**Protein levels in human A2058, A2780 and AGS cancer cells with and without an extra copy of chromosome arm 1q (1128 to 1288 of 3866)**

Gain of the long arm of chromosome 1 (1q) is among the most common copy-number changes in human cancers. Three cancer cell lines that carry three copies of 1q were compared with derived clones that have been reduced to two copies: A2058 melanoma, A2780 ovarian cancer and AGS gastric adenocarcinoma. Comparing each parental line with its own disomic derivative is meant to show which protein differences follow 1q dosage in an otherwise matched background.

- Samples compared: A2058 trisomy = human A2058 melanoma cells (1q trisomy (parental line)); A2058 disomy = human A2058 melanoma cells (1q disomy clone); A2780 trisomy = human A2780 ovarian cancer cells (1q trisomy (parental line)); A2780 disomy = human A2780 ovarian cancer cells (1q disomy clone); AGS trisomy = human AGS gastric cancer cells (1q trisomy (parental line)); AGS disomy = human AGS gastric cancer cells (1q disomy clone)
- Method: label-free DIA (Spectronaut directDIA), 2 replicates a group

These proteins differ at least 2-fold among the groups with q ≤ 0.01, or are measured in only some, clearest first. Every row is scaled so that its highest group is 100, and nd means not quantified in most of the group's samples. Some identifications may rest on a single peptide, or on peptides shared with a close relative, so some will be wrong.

| Gene | Protein id | Protein | A2058 trisomy | A2058 disomy | A2780 trisomy | A2780 disomy | AGS trisomy | AGS disomy |
| --- | --- | --- | --- | --- | --- | --- | --- | --- |
| KEAP1 | Q14145 | Kelch-like ECH-associated protein 1 | 28 | 37 | 61 | 66 | 95 | 100 |
| MSH2 | P43246 | DNA mismatch repair protein Msh2 | 43 | 32 | 100 | 95 | 39 | 40 |
| TANGO6 | Q9C0B7 | Transport and Golgi organization protein 6 homolog | 65 | 69 | 94 | 100 | 17 | 20 |
| CBS | P35520 | Cystathionine beta-synthase | 21 | 17 | 100 | 86 | 21 | 15 |
| ZNF580 | Q9UK33 | Zinc finger protein 580 | 19 | 16 | 100 | 93 | 23 | 14 |
| MYO18A | Q92614 | Unconventional myosin-XVIIIa | 100 | 31 | 28 | 32 | 41 | 59 |
| LSAMP | Q13449 | Limbic system-associated membrane protein | 84 | 50 | 61 | 100 | nd | 10 |
| FERMT2 | Q96AC1 | Fermitin family homolog 2 | 32 | 32 | 80 | 100 | 51 | 19 |
| BCAR3 | O75815 | Breast cancer anti-estrogen resistance protein 3 | 47 | 100 | 8 | 6 | 14 | 24 |
| PTCD1 | O75127 | Pentatricopeptide repeat-containing protein 1, mitochondrial | 67 | 66 | 100 | 91 | 28 | 32 |
| SGTB | Q96EQ0 | Small glutamine-rich tetratricopeptide repeat-containing protein beta | 53 | 23 | 56 | 59 | 77 | 100 |
| ASS1 | P00966 | Argininosuccinate synthase | 28 | 100 | 7 | 12 | 12 | 8 |
| PIN1 | Q13526 | Peptidyl-prolyl cis-trans isomerase NIMA-interacting 1 | 32 | 22 | 72 | 100 | 52 | 58 |
| SYNGR2 | O43760 | Synaptogyrin-2 | 47 | 42 | 32 | 62 | 91 | 100 |
| PARD6B | Q9BYG5 | Partitioning defective 6 homolog beta | 15 | 20 | 41 | 49 | 91 | 100 |
| GCA | P28676 | Grancalcin | 31 | 22 | nd | nd | 99 | 100 |
| ADSS1 | Q8N142 | Adenylosuccinate synthetase isozyme 1 | 15 | 20 | 61 | 100 | nd | nd |
| TMEM248 | Q9NWD8 | Transmembrane protein 248 | 52 | 100 | 55 | 57 | 16 | 18 |
| MCRIP1 | C9JLW8 | Mapk-regulated corepressor-interacting protein 1 | 39 | 28 | 100 | 94 | 39 | 43 |
| RIN1 | Q13671 | Ras and Rab interactor 1 | 57 | 100 | 81 | 77 | 16 | nd |
| PCNX3 | Q9H6A9 | Pecanex-like protein 3 | 93 | 78 | 100 | 66 | 27 | 19 |
| CD70 | P32970 | CD70 antigen | 9 | 100 | 13 | 13 | 23 | 13 |
| VCL | P18206 | Vinculin | 28 | 34 | 56 | 100 | 47 | 48 |
| SPTBN1 | Q01082 | Spectrin beta chain, non-erythrocytic 1 | 35 | 30 | 45 | 72 | 97 | 100 |
| CDC42EP5 | Q6NZY7 | Cdc42 effector protein 5 | 20 | 25 | 100 | 76 | nd | nd |
| COA4 | Q9NYJ1 | Cytochrome c oxidase assembly factor 4 homolog, mitochondrial | 41 | 52 | 69 | 100 | 25 | 25 |
| SORL1 | Q92673 | Sortilin-related receptor | 29 | 15 | 17 | nd | 84 | 100 |
| ALDH1L2 | Q3SY69 | Mitochondrial 10-formyltetrahydrofolate dehydrogenase | nd | 10 | 100 | 83 | 18 | 16 |
| SMARCC1 | Q92922 | SWI/SNF complex subunit SMARCC1 | 78 | 61 | 36 | 32 | 100 | 91 |
| NR2F6 | P10588 | Nuclear receptor subfamily 2 group F member 6 | 27 | 28 | 100 | 72 | 35 | 44 |
| MFSD3 | Q96ES6 | Major facilitator superfamily domain-containing protein 3 | 100 | 100 | 92 | 60 | 25 | 16 |
| PCDH1 | Q08174 | Protocadherin-1 | 17 | 19 | nd | nd | 100 | 99 |
| ALDH7A1 | P49419 | Alpha-aminoadipic semialdehyde dehydrogenase | 41 | 32 | 100 | 82 | 72 | 51 |
| CPS1 | P31327 | Carbamoyl-phosphate synthase [ammonia], mitochondrial | 67 | 100 | 50 | 43 | 31 | 30 |
| PLXDC2 | Q6UX71 | Plexin domain-containing protein 2 | 5 | 15 | nd | 100 | nd | nd |
| TRIP10 | Q15642 | Cdc42-interacting protein 4 | 39 | 59 | 34 | 32 | 91 | 100 |
| MLIP | Q5VWP3 | Muscular LMNA-interacting protein | 100 | 11 | 14 | nd | nd | nd |
| STARD3NL | O95772 | STARD3 N-terminal-like protein | 40 | 100 | 31 | 33 | 23 | 23 |
| GSKIP | Q9P0R6 | GSK3B-interacting protein | 43 | 56 | 26 | 35 | 100 | 99 |
| SLC25A4 | P12235 | ADP/ATP translocase 1 | 75 | 45 | 79 | 100 | 49 | 25 |
| CBR4 | Q8N4T8 | 3-oxoacyl-[acyl-carrier-protein] reductase | 79 | 100 | 34 | 49 | 27 | 21 |
| IRS1 | P35568 | Insulin receptor substrate 1 | 18 | 100 | 36 | 35 | 66 | 58 |
| P4HA1 | P13674 | Prolyl 4-hydroxylase subunit alpha-1 | 55 | 56 | 87 | 100 | 31 | 48 |
| NUDT12 | Q9BQG2 | NAD-capped RNA hydrolase NUDT12 | 38 | 15 | 100 | 84 | 49 | 46 |
| GNG5 | P63218 | Guanine nucleotide-binding protein G(I)/G(S)/G(O) subunit gamma-5 | 21 | 31 | 57 | 65 | 75 | 100 |
| LEF1 | Q9UJU2 | Lymphoid enhancer-binding factor 1 | 100 | 54 | 34 | 18 | 81 | 79 |
| OGA | O60502 | Protein O-GlcNAcase | 31 | 41 | 74 | 81 | 87 | 100 |
| ANTXR2 | P58335 | Anthrax toxin receptor 2 | 9 | 100 | nd | 6 | nd | nd |
| FAM210A | Q96ND0 | Protein FAM210A | 99 | 100 | 30 | 30 | 44 | 60 |
| RCN3 | Q96D15 | Reticulocalbin-3 | 17 | 100 | 13 | 16 | 9 | 18 |
| HEATR6 | Q6AI08 | HEAT repeat-containing protein 6 | 43 | 57 | 87 | 100 | 28 | 28 |
| PVR | P15151 | Poliovirus receptor | 23 | 37 | 37 | 33 | 92 | 100 |
| NECTIN2 | Q92692 | Nectin-2 | 27 | 40 | 64 | 53 | 73 | 100 |
| GNPDA2 | Q8TDQ7 | Glucosamine-6-phosphate deaminase 2 | 81 | 87 | 74 | 100 | 27 | 21 |
| CHPT1 | Q8WUD6 | Cholinephosphotransferase 1 | 100 | 36 | 45 | 36 | 12 | 9 |
| CCDC6 | Q16204 | Coiled-coil domain-containing protein 6 | 36 | 33 | 54 | 55 | 100 | 100 |
| FHOD1 | Q9Y613 | FH1/FH2 domain-containing protein 1 | 80 | 100 | 33 | 46 | 36 | 36 |
| TMT1A | Q9H8H3 | Thiol S-methyltransferase TMT1A | 80 | 100 | nd | nd | 14 | nd |
| CASK | O14936 | Peripheral plasma membrane protein CASK | 28 | 29 | 42 | 32 | 100 | 88 |
| DPCD | Q9BVM2 | Protein DPCD | 31 | 30 | 94 | 100 | 58 | 55 |
| LIAT1 | Q6ZQX7 | Protein LIAT1 | 100 | 91 | 75 | 87 | 29 | 19 |
| AP1M1 | Q9BXS5 | AP-1 complex subunit mu-1 | 76 | 76 | 88 | 100 | 34 | 33 |
| C1GALT1C1 | Q96EU7 | C1GALT1-specific chaperone 1 | 35 | 42 | 26 | 27 | 100 | 65 |
| PREPL | Q4J6C6 | Prolyl endopeptidase-like | 35 | 22 | 81 | 100 | 60 | 58 |
| CPNE1 | Q99829 | Copine-1 | 77 | 63 | 38 | 32 | 100 | 91 |
| HDAC4 | P56524 | Histone deacetylase 4 | 100 | 58 | 43 | 31 | 22 | 17 |
| ELP5 | Q8TE02 | Elongator complex protein 5 | 81 | 79 | 100 | 99 | 32 | 27 |
| WDR44 | Q5JSH3 | WD repeat-containing protein 44 | 33 | 30 | 37 | 45 | 100 | 81 |
| ALYREF | Q86V81 | THO complex subunit 4 | 31 | 24 | 100 | 80 | 43 | 43 |
| TRAK2 | O60296 | Trafficking kinesin-binding protein 2 | 100 | 18 | nd | nd | 57 | 87 |
| GAN | Q9H2C0 | Gigaxonin | 27 | 19 | 31 | 29 | 82 | 100 |
| TNFRSF10B | O14763 | Tumor necrosis factor receptor superfamily member 10B | 39 | 100 | 44 | 55 | 26 | 33 |
| TM7SF3 | Q9NS93 | Transmembrane 7 superfamily member 3 | 56 | 46 | 23 | 31 | 97 | 100 |
| RIPOR1 | Q6ZS17 | Rho family-interacting cell polarization regulator 1 | 52 | 62 | 27 | 28 | 83 | 100 |
| MSTO1 | Q9BUK6 | Protein misato homolog 1 | 91 | 54 | 100 | 70 | 54 | 29 |
| IRS2 | Q9Y4H2 | Insulin receptor substrate 2 | 100 | 66 | 8 | 87 | nd | nd |
| TAOK3 | Q9H2K8 | Serine/threonine-protein kinase TAO3 | 85 | 100 | 17 | 26 | 54 | 53 |
| NHLRC3 | Q5JS37 | NHL repeat-containing protein 3 | 61 | 66 | 27 | 32 | 79 | 100 |
| RRBP1 | Q9P2E9 | Ribosome-binding protein 1 | 29 | 36 | 19 | 18 | 100 | 64 |
| CPEB4 | Q17RY0 | Cytoplasmic polyadenylation element-binding protein 4 | 60 | 63 | 30 | 19 | 89 | 100 |
| PPA1 | Q15181 | Inorganic pyrophosphatase | 33 | 27 | 46 | 48 | 73 | 100 |
| GOLM1 | Q8NBJ4 | Golgi membrane protein 1 | 40 | 28 | 37 | 27 | 100 | 76 |
| POGLUT3 | Q7Z4H8 | Protein O-glucosyltransferase 3 | 41 | 48 | 95 | 100 | 33 | 31 |
| CPD | O75976 | Carboxypeptidase D | 33 | 36 | 81 | 100 | 58 | 67 |
| SALL2 | Q9Y467 | Sal-like protein 2 | 16 | 5 | 72 | 100 | nd | nd |
| FXYD3 | Q14802 | FXYD domain-containing ion transport regulator 3 | 13 | nd | nd | nd | 89 | 100 |
| UACA | Q9BZF9 | Uveal autoantigen with coiled-coil domains and ankyrin repeats | 25 | 31 | 66 | 100 | 49 | 63 |
| DCLK1 | O15075 | Serine/threonine-protein kinase DCLK1 | 100 | 39 | 43 | 14 | nd | nd |
| PIK3C2B | O00750 | Phosphatidylinositol 4-phosphate 3-kinase C2 domain-containing subunit beta | 16 | 21 | 37 | 24 | 100 | 59 |
| CYP2J2 | P51589 | Cytochrome P450 2J2 | 17 | 11 | nd | nd | 100 | 60 |
| USP13 | Q92995 | Ubiquitin carboxyl-terminal hydrolase 13 | 49 | 50 | 100 | 88 | 25 | 25 |
| MICAL2 | O94851 | [F-actin]-monooxygenase MICAL2 | 15 | 73 | nd | nd | 100 | 89 |
| MUS81 | Q96NY9 | Structure-specific endonuclease subunit MUS81 | 59 | 100 | 97 | 84 | nd | 9 |
| COL1A2 | P08123 | Collagen alpha-2(I) chain | 28 | 31 | 20 | 100 | 20 | 23 |
| PDF | Q9HBH1 | Peptide deformylase, mitochondrial | 89 | 100 | 42 | 21 | 31 | 35 |
| PAPSS2 | O95340 | Bifunctional 3'-phosphoadenosine 5'-phosphosulfate synthase 2 | 46 | 100 | 14 | 18 | 24 | 22 |
| MGST3 | O14880 | Glutathione S-transferase 3, mitochondrial | 40 | 39 | 28 | 22 | 100 | 67 |
| SOS1 | Q07889 | Son of sevenless homolog 1 | 46 | 41 | 100 | 97 | 37 | 26 |
| GIPC1 | O14908 | PDZ domain-containing protein GIPC1 | 46 | 33 | 32 | 38 | 85 | 100 |
| MYH11 | P35749 | Myosin-11 | 58 | 77 | 24 | 24 | 100 | 94 |
| IFI30 | P13284 | Gamma-interferon-inducible lysosomal thiol reductase | 17 | 28 | 29 | 27 | 89 | 100 |
| MBNL2 | Q5VZF2 | Muscleblind-like protein 2 | 51 | 35 | 10 | 6 | 84 | 100 |
| ESYT2 | A0FGR8 | Extended synaptotagmin-2 | 47 | 56 | 25 | 20 | 75 | 100 |
| ZDHHC13 | Q8IUH4 | Palmitoyltransferase ZDHHC13 | 62 | 100 | 36 | 21 | 97 | 82 |
| SEMA3D | O95025 | Semaphorin-3D | 100 | 6 | 42 | 94 | 82 | 60 |
| PACC1 | Q9H813 | Proton-activated chloride channel | 95 | 56 | 100 | 85 | 49 | 26 |
| G6PC3 | Q9BUM1 | Glucose-6-phosphatase 3 | 79 | 100 | 38 | 42 | 11 | 23 |
| FAM117B | Q6P1L5 | Protein FAM117B | 37 | 20 | 91 | 100 | 28 | 29 |
| DCBLD2 | Q96PD2 | Discoidin, CUB and LCCL domain-containing protein 2 | 40 | 100 | 14 | 12 | 33 | 20 |
| MTX3 | Q5HYI7 | Metaxin-3 | 70 | 100 | 66 | 66 | 17 | 21 |
| SRR | Q9GZT4 | Serine racemase | 50 | 38 | 94 | 100 | 22 | 29 |
| HDHD3 | Q9BSH5 | Haloacid dehalogenase-like hydrolase domain-containing protein 3 | 69 | 44 | 27 | 34 | 100 | 86 |
| HEXA | P06865 | Beta-hexosaminidase subunit alpha | 57 | 43 | 31 | 49 | 90 | 100 |
| NLGN3 | Q9NZ94 | Neuroligin-3 | 9 | nd | 100 | 78 | nd | nd |
| MYADM | Q96S97 | Myeloid-associated differentiation marker | 17 | 25 | 25 | 26 | 100 | 94 |
| NCS1 | P62166 | Neuronal calcium sensor 1 | 100 | 97 | 93 | 85 | 29 | 28 |
| RALB | P11234 | Ras-related protein Ral-B | 55 | 49 | 26 | 34 | 72 | 100 |
| FBXL12 | Q9NXK8 | F-box/LRR-repeat protein 12 | 25 | 25 | 100 | 97 | 33 | 45 |
| PFKM | P08237 | ATP-dependent 6-phosphofructokinase, muscle type | 90 | 69 | 100 | 94 | 40 | 30 |
| REEP6 | Q96HR9 | Receptor expression-enhancing protein 6 | 24 | 29 | 73 | 100 | 35 | 28 |
| GFUS | Q13630 | GDP-L-fucose synthase | 86 | 76 | 32 | 34 | 100 | 78 |
| FDFT1 | P37268 | Squalene synthase | 32 | 19 | 33 | 25 | 40 | 100 |
| RAPGEF1 | Q13905 | Rap guanine nucleotide exchange factor 1 | 53 | 24 | 100 | 90 | 44 | 41 |
| MBNL1 | Q9NR56 | Muscleblind-like protein 1 | 79 | 100 | 33 | 29 | 77 | 80 |
| MTAP | Q13126 | S-methyl-5'-thioadenosine phosphorylase | 98 | 100 | 31 | 32 | 65 | 71 |
| SSBP2 | P81877 | Single-stranded DNA-binding protein 2 | 26 | 25 | 100 | 99 | 30 | 24 |
| POSTN | Q15063 | Periostin | 25 | 42 | 100 | 26 | 34 | 37 |
| CRTC3 | Q6UUV7 | CREB-regulated transcription coactivator 3 | 58 | 10 | 100 | 95 | 50 | 37 |
| BET1 | O15155 | BET1 homolog | 36 | 100 | 10 | 16 | 34 | 42 |
| ERCC4 | Q92889 | DNA repair endonuclease XPF | 83 | 98 | 98 | 100 | 33 | 30 |
| FPR2 | P25090 | N-formyl peptide receptor 2 | nd | 100 | 9 | nd | nd | nd |
| KATNB1 | Q9BVA0 | Katanin p80 WD40 repeat-containing subunit B1 | 84 | 75 | 86 | 100 | 31 | 26 |
| DOCK9 | Q9BZ29 | Dedicator of cytokinesis protein 9 | 31 | 36 | 27 | 24 | 74 | 100 |
| ACAD10 | Q6JQN1 | Acyl-CoA dehydrogenase family member 10 | 100 | 85 | 73 | 71 | 29 | 31 |
| NDRG2 | Q9UN36 | Protein NDRG2 | 73 | 32 | 27 | 27 | 100 | 64 |
| PRSS23 | O95084 | Serine protease 23 | 26 | 18 | 52 | 63 | 83 | 100 |
| NME3 | Q13232 | Nucleoside diphosphate kinase 3 | 70 | 100 | 70 | 69 | 45 | 32 |
| DUSP14 | O95147 | Dual specificity protein phosphatase 14 | 41 | 23 | 39 | 37 | 62 | 100 |
| COQ10B | Q9H8M1 | Coenzyme Q-binding protein COQ10 homolog B, mitochondrial | 86 | 65 | 91 | 100 | 25 | 21 |
| FIS1 | Q9Y3D6 | Mitochondrial fission 1 protein | 60 | 100 | 24 | 31 | 54 | 59 |
| HTT | P42858 | Huntingtin | 42 | 33 | 74 | 71 | 100 | 93 |
| GPRIN2 | O60269 | G protein-regulated inducer of neurite outgrowth 2 | 11 | nd | nd | nd | 100 | 77 |
| SLC25A12 | O75746 | Electrogenic aspartate/glutamate antiporter SLC25A12, mitochondrial | 70 | 100 | 97 | 89 | 31 | 34 |
| MCTP2 | Q6DN12 | Multiple C2 and transmembrane domain-containing protein 2 | 52 | 100 | nd | nd | 18 | 13 |
| SRI | P30626 | Sorcin | 74 | 100 | 34 | 33 | 30 | 34 |
| GTPBP3 | Q969Y2 | 5-taurinomethyluridine-[tRNA] synthase subunit GTPB3, mitochondrial | 25 | 31 | 100 | 95 | 75 | 71 |
| ABCC10 | Q5T3U5 | ATP-binding cassette sub-family C member 10 | 19 | 12 | 50 | 40 | 100 | 71 |
| ABR | Q12979 | Active breakpoint cluster region-related protein | 100 | 85 | 29 | 39 | 50 | 41 |
| HPS5 | Q9UPZ3 | BLOC-2 complex member HPS5 | 100 | 79 | 57 | 71 | 25 | 25 |
| ACSL4 | O60488 | Long-chain-fatty-acid--CoA ligase 4 | 75 | 100 | 30 | 40 | 48 | 58 |
| CSRP1 | P21291 | Cysteine and glycine-rich protein 1 | 79 | 100 | 12 | 27 | 55 | 38 |
| PHLDB2 | Q86SQ0 | Pleckstrin homology-like domain family B member 2 | 69 | 75 | 36 | 19 | 70 | 100 |
| PDE3A | Q14432 | cGMP-inhibited 3',5'-cyclic phosphodiesterase 3A | 33 | 12 | 6 | 7 | 100 | 7 |
| TBCB | Q99426 | Tubulin-folding cofactor B | 34 | 35 | 49 | 55 | 92 | 100 |
| HSD17B12 | Q53GQ0 | Very-long-chain 3-oxoacyl-CoA reductase | 100 | 100 | 84 | 63 | 12 | 16 |
| IL1RN | P18510 | Interleukin-1 receptor antagonist protein | nd | 17 | nd | nd | 100 | 93 |
| NAGLU | P54802 | Alpha-N-acetylglucosaminidase | 100 | 77 | 26 | 33 | 48 | 46 |
| PLEKHF1 | Q96S99 | Pleckstrin homology domain-containing family F member 1 | 48 | 100 | 25 | 28 | 19 | 25 |
| RAD54L2 | Q9Y4B4 | Helicase ARIP4 | 45 | 19 | 100 | 91 | 53 | 61 |
| RP2 | O75695 | Protein XRP2 | 45 | 39 | 33 | 32 | 95 | 100 |
| PAX9 | P55771 | Paired box protein Pax-9 | 100 | 25 | 15 | 66 | 13 | nd |